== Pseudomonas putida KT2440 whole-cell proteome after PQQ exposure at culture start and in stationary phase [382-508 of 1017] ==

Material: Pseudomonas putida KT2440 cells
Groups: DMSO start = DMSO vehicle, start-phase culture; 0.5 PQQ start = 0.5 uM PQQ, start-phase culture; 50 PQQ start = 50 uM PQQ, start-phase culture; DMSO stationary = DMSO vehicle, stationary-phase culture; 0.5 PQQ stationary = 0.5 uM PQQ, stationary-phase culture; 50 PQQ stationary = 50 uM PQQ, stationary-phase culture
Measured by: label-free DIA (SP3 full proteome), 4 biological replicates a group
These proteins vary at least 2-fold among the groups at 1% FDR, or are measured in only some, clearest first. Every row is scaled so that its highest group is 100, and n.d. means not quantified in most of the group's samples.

PP_1038 – NGG1p interacting factor NIF3: DMSO start = 98, 0.5 PQQ start = 57, 50 PQQ start = 24, DMSO stationary = 100, 0.5 PQQ stationary = 93, 50 PQQ stationary = 96
PP_0251 – Phosphatidic acid phosphatase type 2/haloperoxidase domain-containing protein: DMSO start = 56, 0.5 PQQ start = 100, 50 PQQ start = 44, DMSO stationary = 27, 0.5 PQQ stationary = 27, 50 PQQ stationary = 29
acoC – Dihydrolipoyllysine-residue acetyltransferase component of acetoin cleaving system: DMSO start = 79, 0.5 PQQ start = 22, 50 PQQ start = 19, DMSO stationary = 90, 0.5 PQQ stationary = 89, 50 PQQ stationary = 100
exbB – Biopolymer transport protein ExbB: DMSO start = 90, 0.5 PQQ start = 100, 50 PQQ start = 76, DMSO stationary = 27, 0.5 PQQ stationary = 31, 50 PQQ stationary = 33
PP_1795 – Uncharacterized protein: DMSO start = 100, 0.5 PQQ start = 65, 50 PQQ start = 54, DMSO stationary = 28, 0.5 PQQ stationary = 29, 50 PQQ stationary = 29
elaA – Acyltransferase: DMSO start = 74, 0.5 PQQ start = 42, 50 PQQ start = 35, DMSO stationary = 89, 0.5 PQQ stationary = 100, 50 PQQ stationary = 86
PP_1510 – Carboxyvinyl-carboxyphosphonate phosphorylmutase: DMSO start = 61, 0.5 PQQ start = 68, 50 PQQ start = 29, DMSO stationary = 74, 0.5 PQQ stationary = 100, 50 PQQ stationary = 87
PP_2132 – Universal stress protein: DMSO start = 63, 0.5 PQQ start = 59, 50 PQQ start = 31, DMSO stationary = 100, 0.5 PQQ stationary = 71, 50 PQQ stationary = 70
PP_3224 – Class II aldolase/adducin domain protein: DMSO start = 66, 0.5 PQQ start = 100, 50 PQQ start = 100, DMSO stationary = 39, 0.5 PQQ stationary = 35, 50 PQQ stationary = 38
peaD – Quinohemoprotein amine dehydrogenase, beta subunit: DMSO start = 68, 0.5 PQQ start = 44, 50 PQQ start = 36, DMSO stationary = 93, 0.5 PQQ stationary = 100, 50 PQQ stationary = 94
cspD – Cold shock-like protein CspD: DMSO start = 58, 0.5 PQQ start = 100, 50 PQQ start = 70, DMSO stationary = 36, 0.5 PQQ stationary = 38, 50 PQQ stationary = 42
lysA-I – Diaminopimelate decarboxylase: DMSO start = 21, 0.5 PQQ start = 58, 50 PQQ start = 100, DMSO stationary = n.d., 0.5 PQQ stationary = n.d., 50 PQQ stationary = n.d.
PP_2258 – Sensory box protein: DMSO start = 77, 0.5 PQQ start = 94, 50 PQQ start = 100, DMSO stationary = 44, 0.5 PQQ stationary = 42, 50 PQQ stationary = 42
PP_5620 – MAE-28990/MAE-18760-like HEPN domain-containing protein: DMSO start = 61, 0.5 PQQ start = 63, 50 PQQ start = 100, DMSO stationary = 35, 0.5 PQQ stationary = 32, 50 PQQ stationary = 31
ptxD – Phosphonate dehydrogenase: DMSO start = 100, 0.5 PQQ start = 98, 50 PQQ start = 85, DMSO stationary = 42, 0.5 PQQ stationary = 43, 50 PQQ stationary = 44
PP_5209 – Flagellar protein FliL: DMSO start = 59, 0.5 PQQ start = 41, 50 PQQ start = 29, DMSO stationary = 88, 0.5 PQQ stationary = 100, 50 PQQ stationary = 92
iorA-II – Isoquinoline 1-oxidoreductase subunit alpha: DMSO start = 52, 0.5 PQQ start = 42, 50 PQQ start = 40, DMSO stationary = 100, 0.5 PQQ stationary = 91, 50 PQQ stationary = 88
ppiC-I – Peptidyl-prolyl cis-trans isomerase C (Rotamase C): DMSO start = 55, 0.5 PQQ start = 35, 50 PQQ start = 48, DMSO stationary = 100, 0.5 PQQ stationary = 94, 50 PQQ stationary = 87
gtsC – Mannose/glucose ABC transporter, permease protein: DMSO start = 57, 0.5 PQQ start = 100, 50 PQQ start = 48, DMSO stationary = 25, 0.5 PQQ stationary = 29, 50 PQQ stationary = 32
PP_1245 – SH3b domain-containing protein: DMSO start = 88, 0.5 PQQ start = 88, 50 PQQ start = 100, DMSO stationary = 47, 0.5 PQQ stationary = 45, 50 PQQ stationary = 43
PP_3431 – ThiJ/PfpI family protein: DMSO start = 49, 0.5 PQQ start = 44, 50 PQQ start = 44, DMSO stationary = 97, 0.5 PQQ stationary = 99, 50 PQQ stationary = 100
acsA1 – Acetyl-coenzyme A synthetase 1: DMSO start = 99, 0.5 PQQ start = 98, 50 PQQ start = 100, DMSO stationary = 49, 0.5 PQQ stationary = 47, 50 PQQ stationary = 45
PP_5470 – Lipoprotein: DMSO start = 53, 0.5 PQQ start = 100, 50 PQQ start = 70, DMSO stationary = n.d., 0.5 PQQ stationary = 22, 50 PQQ stationary = 24
PP_2357 – Type 1 pili protein CsuB: DMSO start = 40, 0.5 PQQ start = 40, 50 PQQ start = 43, DMSO stationary = 92, 0.5 PQQ stationary = 100, 50 PQQ stationary = 93
PP_4836 – Copper chaperone PCu(A)C: DMSO start = 82, 0.5 PQQ start = 43, 50 PQQ start = 31, DMSO stationary = 100, 0.5 PQQ stationary = 89, 50 PQQ stationary = 82
PP_0541 – Acetyltransferase, GNAT family: DMSO start = 100, 0.5 PQQ start = 41, 50 PQQ start = 45, DMSO stationary = 89, 0.5 PQQ stationary = 97, 50 PQQ stationary = 95
mccA – Methylcrotonyl-CoA carboxylase biotin-containing subunit alpha: DMSO start = 100, 0.5 PQQ start = 42, 50 PQQ start = 43, DMSO stationary = 83, 0.5 PQQ stationary = 89, 50 PQQ stationary = 83
PP_4785 – Sel1 repeat family protein: DMSO start = 56, 0.5 PQQ start = 47, 50 PQQ start = 30, DMSO stationary = 94, 0.5 PQQ stationary = 100, 50 PQQ stationary = 90
tauD – Alpha-ketoglutarate-dependent taurine dioxygenase: DMSO start = 26, 0.5 PQQ start = 61, 50 PQQ start = 100, DMSO stationary = n.d., 0.5 PQQ stationary = n.d., 50 PQQ stationary = n.d.
PP_3313 – Heat shock protein: DMSO start = 36, 0.5 PQQ start = 28, 50 PQQ start = 20, DMSO stationary = 76, 0.5 PQQ stationary = 95, 50 PQQ stationary = 100
pyk – Pyruvate kinase: DMSO start = 86, 0.5 PQQ start = 95, 50 PQQ start = 100, DMSO stationary = 44, 0.5 PQQ stationary = 39, 50 PQQ stationary = 43
PP_3608 – Transcriptional regulator, LysR family: DMSO start = 83, 0.5 PQQ start = 33, 50 PQQ start = 92, DMSO stationary = 100, 0.5 PQQ stationary = 96, 50 PQQ stationary = 97
PP_3196 – Nodulation protein d1: DMSO start = 47, 0.5 PQQ start = 43, 50 PQQ start = 39, DMSO stationary = 88, 0.5 PQQ stationary = 100, 50 PQQ stationary = 99
PP_2380 – Transporter: DMSO start = 89, 0.5 PQQ start = 47, 50 PQQ start = 33, DMSO stationary = 100, 0.5 PQQ stationary = 97, 50 PQQ stationary = 88
citN – Citrate transporter: DMSO start = 93, 0.5 PQQ start = 20, 50 PQQ start = n.d., DMSO stationary = 56, 0.5 PQQ stationary = 66, 50 PQQ stationary = 100
PP_4770 – DUF2076 domain-containing protein: DMSO start = 100, 0.5 PQQ start = 27, 50 PQQ start = 25, DMSO stationary = 51, 0.5 PQQ stationary = 54, 50 PQQ stationary = 56
maf-1 – dTTP/UTP pyrophosphatase: DMSO start = 95, 0.5 PQQ start = 69, 50 PQQ start = 37, DMSO stationary = 96, 0.5 PQQ stationary = 95, 50 PQQ stationary = 100
PP_0767 – Transcriptional regulator, LuxR family: DMSO start = 79, 0.5 PQQ start = 86, 50 PQQ start = 100, DMSO stationary = 43, 0.5 PQQ stationary = 42, 50 PQQ stationary = 48
PP_2183 – NADH-quinone oxidoreductase subunit E: DMSO start = 32, 0.5 PQQ start = 30, 50 PQQ start = 40, DMSO stationary = 100, 0.5 PQQ stationary = 93, 50 PQQ stationary = 90
PP_4108 – 2-aminoadipate transaminase: DMSO start = 57, 0.5 PQQ start = 80, 50 PQQ start = 100, DMSO stationary = 35, 0.5 PQQ stationary = 30, 50 PQQ stationary = 34
sbp-I – Sulfate ABC transporter: DMSO start = 89, 0.5 PQQ start = 55, 50 PQQ start = 39, DMSO stationary = 98, 0.5 PQQ stationary = 100, 50 PQQ stationary = 97
bkdR – Bkd operon transcriptional regulator: DMSO start = 94, 0.5 PQQ start = 66, 50 PQQ start = 25, DMSO stationary = 81, 0.5 PQQ stationary = 100, 50 PQQ stationary = 100
fadBA – 3-hydroxyacyl-CoA dehydrogenase type-2: DMSO start = 78, 0.5 PQQ start = 41, 50 PQQ start = 38, DMSO stationary = 95, 0.5 PQQ stationary = 96, 50 PQQ stationary = 100
PP_5525 – Secreted protein: DMSO start = 70, 0.5 PQQ start = 36, 50 PQQ start = 24, DMSO stationary = 100, 0.5 PQQ stationary = 58, 50 PQQ stationary = 51
PP_3610 – DNA alkylation repair protein: DMSO start = 75, 0.5 PQQ start = 80, 50 PQQ start = 100, DMSO stationary = 36, 0.5 PQQ stationary = 37, 50 PQQ stationary = 45
ridA – Aminoacrylate/iminopropionate hydrolase/deaminase: DMSO start = 96, 0.5 PQQ start = 71, 50 PQQ start = 31, DMSO stationary = 99, 0.5 PQQ stationary = 100, 50 PQQ stationary = 98
PP_5480 – Lipoprotein: DMSO start = 94, 0.5 PQQ start = 47, 50 PQQ start = 19, DMSO stationary = 83, 0.5 PQQ stationary = 93, 50 PQQ stationary = 100
PP_2372 – Periplasmic sugar-binding protein: DMSO start = 42, 0.5 PQQ start = 85, 50 PQQ start = 100, DMSO stationary = 27, 0.5 PQQ stationary = 32, 50 PQQ stationary = 35
PP_4882 – Iron ABC transporter, permease protein: DMSO start = 71, 0.5 PQQ start = 100, 50 PQQ start = 71, DMSO stationary = 31, 0.5 PQQ stationary = 33, 50 PQQ stationary = 32
yhdF – Uncharacterized oxidoreductase YhdF: DMSO start = 50, 0.5 PQQ start = 100, 50 PQQ start = 72, DMSO stationary = 26, 0.5 PQQ stationary = 64, 50 PQQ stationary = 76
PP_5700 – Ribosomal subunit interface protein: DMSO start = 100, 0.5 PQQ start = 78, 50 PQQ start = 90, DMSO stationary = 43, 0.5 PQQ stationary = 40, 50 PQQ stationary = 39
PP_1957 – Oxidoreductase, Pdr/VanB family: DMSO start = 82, 0.5 PQQ start = 82, 50 PQQ start = 100, DMSO stationary = 35, 0.5 PQQ stationary = 37, 50 PQQ stationary = 38
PP_2020 – Lipoprotein: DMSO start = 82, 0.5 PQQ start = 35, 50 PQQ start = 33, DMSO stationary = 100, 0.5 PQQ stationary = 93, 50 PQQ stationary = 99
dppA-I – Dipeptide ABC transporter-periplasmic binding protein: DMSO start = 36, 0.5 PQQ start = 65, 50 PQQ start = 85, DMSO stationary = 100, 0.5 PQQ stationary = 91, 50 PQQ stationary = 74
kgtP – Alpha-ketoglutarate permease: DMSO start = 76, 0.5 PQQ start = 100, 50 PQQ start = 90, DMSO stationary = 42, 0.5 PQQ stationary = 39, 50 PQQ stationary = 35
PP_1662 – Uncharacterized protein: DMSO start = 100, 0.5 PQQ start = 38, 50 PQQ start = n.d., DMSO stationary = 17, 0.5 PQQ stationary = 13, 50 PQQ stationary = n.d.
PP_1115 – Lipoprotein: DMSO start = 34, 0.5 PQQ start = 30, 50 PQQ start = 59, DMSO stationary = 100, 0.5 PQQ stationary = 90, 50 PQQ stationary = 88
PP_2296 – MarR family transcriptional regulator: DMSO start = 70, 0.5 PQQ start = 53, 50 PQQ start = 31, DMSO stationary = 100, 0.5 PQQ stationary = 97, 50 PQQ stationary = 93
ppnP – Pyrimidine/purine nucleoside phosphorylase: DMSO start = 100, 0.5 PQQ start = 62, 50 PQQ start = 31, DMSO stationary = 93, 0.5 PQQ stationary = 88, 50 PQQ stationary = 94
PP_5382 – Exported protein: DMSO start = 66, 0.5 PQQ start = 61, 50 PQQ start = 35, DMSO stationary = 91, 0.5 PQQ stationary = 96, 50 PQQ stationary = 100
PP_4870 – Azurin: DMSO start = 72, 0.5 PQQ start = 52, 50 PQQ start = 29, DMSO stationary = 100, 0.5 PQQ stationary = 78, 50 PQQ stationary = 76
PP_0357 – Glycine cleavage system transcriptional repressor: DMSO start = 30, 0.5 PQQ start = 35, 50 PQQ start = 37, DMSO stationary = 80, 0.5 PQQ stationary = 100, 50 PQQ stationary = 86
mexF – Efflux pump membrane transporter: DMSO start = 88, 0.5 PQQ start = 98, 50 PQQ start = 100, DMSO stationary = 43, 0.5 PQQ stationary = 42, 50 PQQ stationary = 45
PP_5639 – YceK/YidQ family lipoprotein: DMSO start = 90, 0.5 PQQ start = 100, 50 PQQ start = n.d., DMSO stationary = 38, 0.5 PQQ stationary = n.d., 50 PQQ stationary = 14
hutU – Urocanate hydratase: DMSO start = 65, 0.5 PQQ start = 51, 50 PQQ start = 44, DMSO stationary = 98, 0.5 PQQ stationary = 95, 50 PQQ stationary = 100
PP_5455 – Peptidase M15A C-terminal domain-containing protein: DMSO start = 57, 0.5 PQQ start = 40, 50 PQQ start = 61, DMSO stationary = 97, 0.5 PQQ stationary = 100, 50 PQQ stationary = 98
PP_2739 – Sensory box protein: DMSO start = 62, 0.5 PQQ start = 30, 50 PQQ start = 42, DMSO stationary = 100, 0.5 PQQ stationary = 96, 50 PQQ stationary = 89
PP_3627 – Uncharacterized protein: DMSO start = 73, 0.5 PQQ start = 63, 50 PQQ start = 30, DMSO stationary = 100, 0.5 PQQ stationary = 99, 50 PQQ stationary = 86
PP_0741 – DUF1722 domain-containing protein: DMSO start = 79, 0.5 PQQ start = 45, 50 PQQ start = 33, DMSO stationary = 100, 0.5 PQQ stationary = 100, 50 PQQ stationary = 100
PP_2083 – Lipase: DMSO start = 84, 0.5 PQQ start = 100, 50 PQQ start = 88, DMSO stationary = 40, 0.5 PQQ stationary = 45, 50 PQQ stationary = 47
PP_4631 – Antibiotic biosynthesis monooxygenase: DMSO start = 16, 0.5 PQQ start = 100, 50 PQQ start = 73, DMSO stationary = n.d., 0.5 PQQ stationary = n.d., 50 PQQ stationary = n.d.
yijP – Phosphoethanolamine transferase CptA: DMSO start = 77, 0.5 PQQ start = 100, 50 PQQ start = 95, DMSO stationary = 40, 0.5 PQQ stationary = 45, 50 PQQ stationary = 42
PP_2578 – ABC-type transport auxiliary lipoprotein component domain-containing protein: DMSO start = 50, 0.5 PQQ start = 44, 50 PQQ start = 41, DMSO stationary = 95, 0.5 PQQ stationary = 98, 50 PQQ stationary = 100
PP_5157 – Solute-binding protein family 3/N-terminal domain-containing protein: DMSO start = 79, 0.5 PQQ start = 47, 50 PQQ start = 23, DMSO stationary = 79, 0.5 PQQ stationary = 91, 50 PQQ stationary = 100
PP_3105 – Uncharacterized protein: DMSO start = 82, 0.5 PQQ start = 87, 50 PQQ start = 100, DMSO stationary = 37, 0.5 PQQ stationary = 35, 50 PQQ stationary = 38
slyX – Protein SlyX homolog: DMSO start = 86, 0.5 PQQ start = 64, 50 PQQ start = 34, DMSO stationary = 94, 0.5 PQQ stationary = 100, 50 PQQ stationary = 97
PP_3135 – Glycosyl transferase: DMSO start = 46, 0.5 PQQ start = 35, 50 PQQ start = 46, DMSO stationary = 100, 0.5 PQQ stationary = 100, 50 PQQ stationary = 94
rbsB – Ribose ABC transporter, periplasmic ribose-binding subunit: DMSO start = 76, 0.5 PQQ start = 50, 50 PQQ start = 36, DMSO stationary = 95, 0.5 PQQ stationary = 99, 50 PQQ stationary = 100
PP_4593 – DUF465 domain-containing protein: DMSO start = 55, 0.5 PQQ start = 43, 50 PQQ start = 24, DMSO stationary = 100, 0.5 PQQ stationary = 81, 50 PQQ stationary = 96
PP_1819 – Methyl-accepting chemotaxis transducer: DMSO start = 44, 0.5 PQQ start = 39, 50 PQQ start = 47, DMSO stationary = 99, 0.5 PQQ stationary = 100, 50 PQQ stationary = 93
PP_1793 – Glycosyl transferase, group 2 family protein: DMSO start = 27, 0.5 PQQ start = 72, 50 PQQ start = 100, DMSO stationary = n.d., 0.5 PQQ stationary = n.d., 50 PQQ stationary = n.d.
puuA-I – Glutamate-putrescine ligase: DMSO start = 88, 0.5 PQQ start = 100, 50 PQQ start = 100, DMSO stationary = 40, 0.5 PQQ stationary = 36, 50 PQQ stationary = 41
pydB – D-hydantoinase/dihydropyrimidinase: DMSO start = 62, 0.5 PQQ start = 50, 50 PQQ start = 48, DMSO stationary = 97, 0.5 PQQ stationary = 100, 50 PQQ stationary = 100
dbpA – ATP-dependent RNA helicase, specific for 23S rRNA: DMSO start = 79, 0.5 PQQ start = 100, 50 PQQ start = 76, DMSO stationary = 41, 0.5 PQQ stationary = 41, 50 PQQ stationary = 42
urtD – Urea ABC transporter, ATP-binding protein: DMSO start = 80, 0.5 PQQ start = 49, 50 PQQ start = 31, DMSO stationary = 84, 0.5 PQQ stationary = 100, 50 PQQ stationary = 82
PP_2950 – Nuclear transport factor 2 family protein: DMSO start = 100, 0.5 PQQ start = 100, 50 PQQ start = 68, DMSO stationary = 47, 0.5 PQQ stationary = 44, 50 PQQ stationary = 47
fliD – Flagellar hook-associated protein 2: DMSO start = 33, 0.5 PQQ start = 23, 50 PQQ start = 36, DMSO stationary = 44, 0.5 PQQ stationary = 100, 50 PQQ stationary = 98
PP_4458 – Opine ABC transporter, periplasmic binding protein: DMSO start = 68, 0.5 PQQ start = 48, 50 PQQ start = 53, DMSO stationary = 99, 0.5 PQQ stationary = 100, 50 PQQ stationary = 98
PP_3785 – Uncharacterized protein: DMSO start = 69, 0.5 PQQ start = 91, 50 PQQ start = 100, DMSO stationary = 44, 0.5 PQQ stationary = 35, 50 PQQ stationary = 37
PP_5267 – Cytochrome c5: DMSO start = 67, 0.5 PQQ start = 81, 50 PQQ start = 35, DMSO stationary = 99, 0.5 PQQ stationary = 91, 50 PQQ stationary = 100
galE – UDP-glucose 4-epimerase: DMSO start = 53, 0.5 PQQ start = 46, 50 PQQ start = 49, DMSO stationary = 96, 0.5 PQQ stationary = 96, 50 PQQ stationary = 100
PP_4587 – UPF0260 protein PP_4587: DMSO start = 95, 0.5 PQQ start = 88, 50 PQQ start = 100, DMSO stationary = 36, 0.5 PQQ stationary = 37, 50 PQQ stationary = 36
PP_3636 – Sulfonate ABC transporter, periplasmic sulfonate-binding protein: DMSO start = 61, 0.5 PQQ start = 42, 50 PQQ start = 43, DMSO stationary = 100, 0.5 PQQ stationary = 96, 50 PQQ stationary = 93
mltD – Membrane-bound lytic murein transglycosylase D: DMSO start = 70, 0.5 PQQ start = 91, 50 PQQ start = 100, DMSO stationary = 49, 0.5 PQQ stationary = 41, 50 PQQ stationary = 44
PP_0673 – Transcriptional regulator: DMSO start = 30, 0.5 PQQ start = 20, 50 PQQ start = 100, DMSO stationary = 78, 0.5 PQQ stationary = 56, 50 PQQ stationary = 60
PP_4814 – ATP-dependent protease La domain protein: DMSO start = 77, 0.5 PQQ start = 71, 50 PQQ start = 36, DMSO stationary = 92, 0.5 PQQ stationary = 89, 50 PQQ stationary = 100
PP_5390 – DUF2933 domain-containing protein: DMSO start = 76, 0.5 PQQ start = 89, 50 PQQ start = 100, DMSO stationary = 45, 0.5 PQQ stationary = 32, 50 PQQ stationary = 30
PP_1961 – HTH tetR-type domain-containing protein: DMSO start = 61, 0.5 PQQ start = 69, 50 PQQ start = 100, DMSO stationary = 33, 0.5 PQQ stationary = 35, 50 PQQ stationary = 34
amgK – N-acetylmuramate/N-acetylglucosamine kinase: DMSO start = 81, 0.5 PQQ start = 46, 50 PQQ start = 53, DMSO stationary = 100, 0.5 PQQ stationary = 93, 50 PQQ stationary = 93
PP_3665 – AraC family transcriptional regulator: DMSO start = 58, 0.5 PQQ start = 32, 50 PQQ start = 39, DMSO stationary = 100, 0.5 PQQ stationary = 100, 50 PQQ stationary = 99
PP_5742 – Uncharacterized protein: DMSO start = 77, 0.5 PQQ start = 100, 50 PQQ start = 94, DMSO stationary = 42, 0.5 PQQ stationary = 45, 50 PQQ stationary = 45
PP_0202 – CBS domain-containing protein: DMSO start = 61, 0.5 PQQ start = 49, 50 PQQ start = 38, DMSO stationary = 100, 0.5 PQQ stationary = 93, 50 PQQ stationary = 90
ahpC – Alkyl hydroperoxide reductase C: DMSO start = 86, 0.5 PQQ start = 100, 50 PQQ start = 86, DMSO stationary = 50, 0.5 PQQ stationary = 45, 50 PQQ stationary = 47
pedE – Quinoprotein alcohol dehydrogenase PedE: DMSO start = 88, 0.5 PQQ start = 59, 50 PQQ start = 35, DMSO stationary = 99, 0.5 PQQ stationary = 98, 50 PQQ stationary = 100
PP_0692 – CreA protein: DMSO start = 99, 0.5 PQQ start = 82, 50 PQQ start = 35, DMSO stationary = 96, 0.5 PQQ stationary = 95, 50 PQQ stationary = 100
ku – Non-homologous end joining protein Ku: DMSO start = 60, 0.5 PQQ start = 100, 50 PQQ start = 100, DMSO stationary = 34, 0.5 PQQ stationary = 50, 50 PQQ stationary = 52
PP_4839 – Iron-regulated membrane protein: DMSO start = 64, 0.5 PQQ start = 87, 50 PQQ start = 100, DMSO stationary = 50, 0.5 PQQ stationary = 51, 50 PQQ stationary = 41
PP_5363 – DUF3617 domain-containing protein: DMSO start = 87, 0.5 PQQ start = 51, 50 PQQ start = 18, DMSO stationary = 100, 0.5 PQQ stationary = 92, 50 PQQ stationary = 94
PP_2185 – formate dehydrogenase: DMSO start = 57, 0.5 PQQ start = 53, 50 PQQ start = 42, DMSO stationary = 96, 0.5 PQQ stationary = 100, 50 PQQ stationary = 98
PP_3241 – DUF4142 domain-containing protein: DMSO start = 45, 0.5 PQQ start = 37, 50 PQQ start = 17, DMSO stationary = 50, 0.5 PQQ stationary = 100, 50 PQQ stationary = 92
PP_4776 – AsnC family transcriptional regulator: DMSO start = 98, 0.5 PQQ start = 72, 50 PQQ start = 47, DMSO stationary = 100, 0.5 PQQ stationary = 97, 50 PQQ stationary = 96
crp – DNA-binding transcriptional dual regulator: DMSO start = 65, 0.5 PQQ start = 89, 50 PQQ start = 100, DMSO stationary = 39, 0.5 PQQ stationary = 36, 50 PQQ stationary = 36
cobH – Precorrin-8X methylmutase: DMSO start = 56, 0.5 PQQ start = 100, 50 PQQ start = 64, DMSO stationary = 26, 0.5 PQQ stationary = 30, 50 PQQ stationary = 29
PP_1964 – dGMP, dTMP, dhydroxyCMP kinase: DMSO start = 50, 0.5 PQQ start = 48, 50 PQQ start = 54, DMSO stationary = 100, 0.5 PQQ stationary = 94, 50 PQQ stationary = 88
ybaO – LRP-like transcriptional regulator: DMSO start = 79, 0.5 PQQ start = 59, 50 PQQ start = 35, DMSO stationary = 97, 0.5 PQQ stationary = 100, 50 PQQ stationary = 94
iscS-II – cysteine desulfurase: DMSO start = 100, 0.5 PQQ start = 36, 50 PQQ start = 35, DMSO stationary = 34, 0.5 PQQ stationary = 32, 50 PQQ stationary = 35
PP_0262 – Thioesterase putative domain-containing protein: DMSO start = 96, 0.5 PQQ start = 56, 50 PQQ start = 34, DMSO stationary = 100, 0.5 PQQ stationary = 99, 50 PQQ stationary = 96
PP_5323 – Peptidase, M23/M37 family: DMSO start = 51, 0.5 PQQ start = 85, 50 PQQ start = 100, DMSO stationary = 42, 0.5 PQQ stationary = 41, 50 PQQ stationary = 48
gnl – Gluconolactonase: DMSO start = 47, 0.5 PQQ start = 41, 50 PQQ start = 43, DMSO stationary = 95, 0.5 PQQ stationary = 100, 50 PQQ stationary = 98
aruI – 2-ketoarginine decarboxylase AruI: DMSO start = 75, 0.5 PQQ start = 81, 50 PQQ start = 100, DMSO stationary = 45, 0.5 PQQ stationary = 47, 50 PQQ stationary = 44
PP_3706 – ATP-grasp fold RimK-type domain-containing protein: DMSO start = 74, 0.5 PQQ start = 100, 50 PQQ start = 71, DMSO stationary = 33, 0.5 PQQ stationary = 38, 50 PQQ stationary = 35
nirB – Nitrite reductase: DMSO start = 59, 0.5 PQQ start = 59, 50 PQQ start = 100, DMSO stationary = 34, 0.5 PQQ stationary = 35, 50 PQQ stationary = 34
PP_0255 – Glycine zipper domain-containing protein: DMSO start = 85, 0.5 PQQ start = 100, 50 PQQ start = 89, DMSO stationary = 29, 0.5 PQQ stationary = 88, 50 PQQ stationary = 87
PP_2130 – Soluble lytic transglycosylase: DMSO start = 44, 0.5 PQQ start = 57, 50 PQQ start = 64, DMSO stationary = 100, 0.5 PQQ stationary = 100, 50 PQQ stationary = 92
PP_4775 – Glycine zipper family protein: DMSO start = 100, 0.5 PQQ start = 60, 50 PQQ start = 26, DMSO stationary = 52, 0.5 PQQ stationary = 63, 50 PQQ stationary = 73
PP_4786 – DUF1820 family protein: DMSO start = 77, 0.5 PQQ start = 83, 50 PQQ start = 100, DMSO stationary = 45, 0.5 PQQ stationary = 42, 50 PQQ stationary = 43
pyrE – Orotate phosphoribosyltransferase: DMSO start = 94, 0.5 PQQ start = 78, 50 PQQ start = 31, DMSO stationary = 90, 0.5 PQQ stationary = 100, 50 PQQ stationary = 100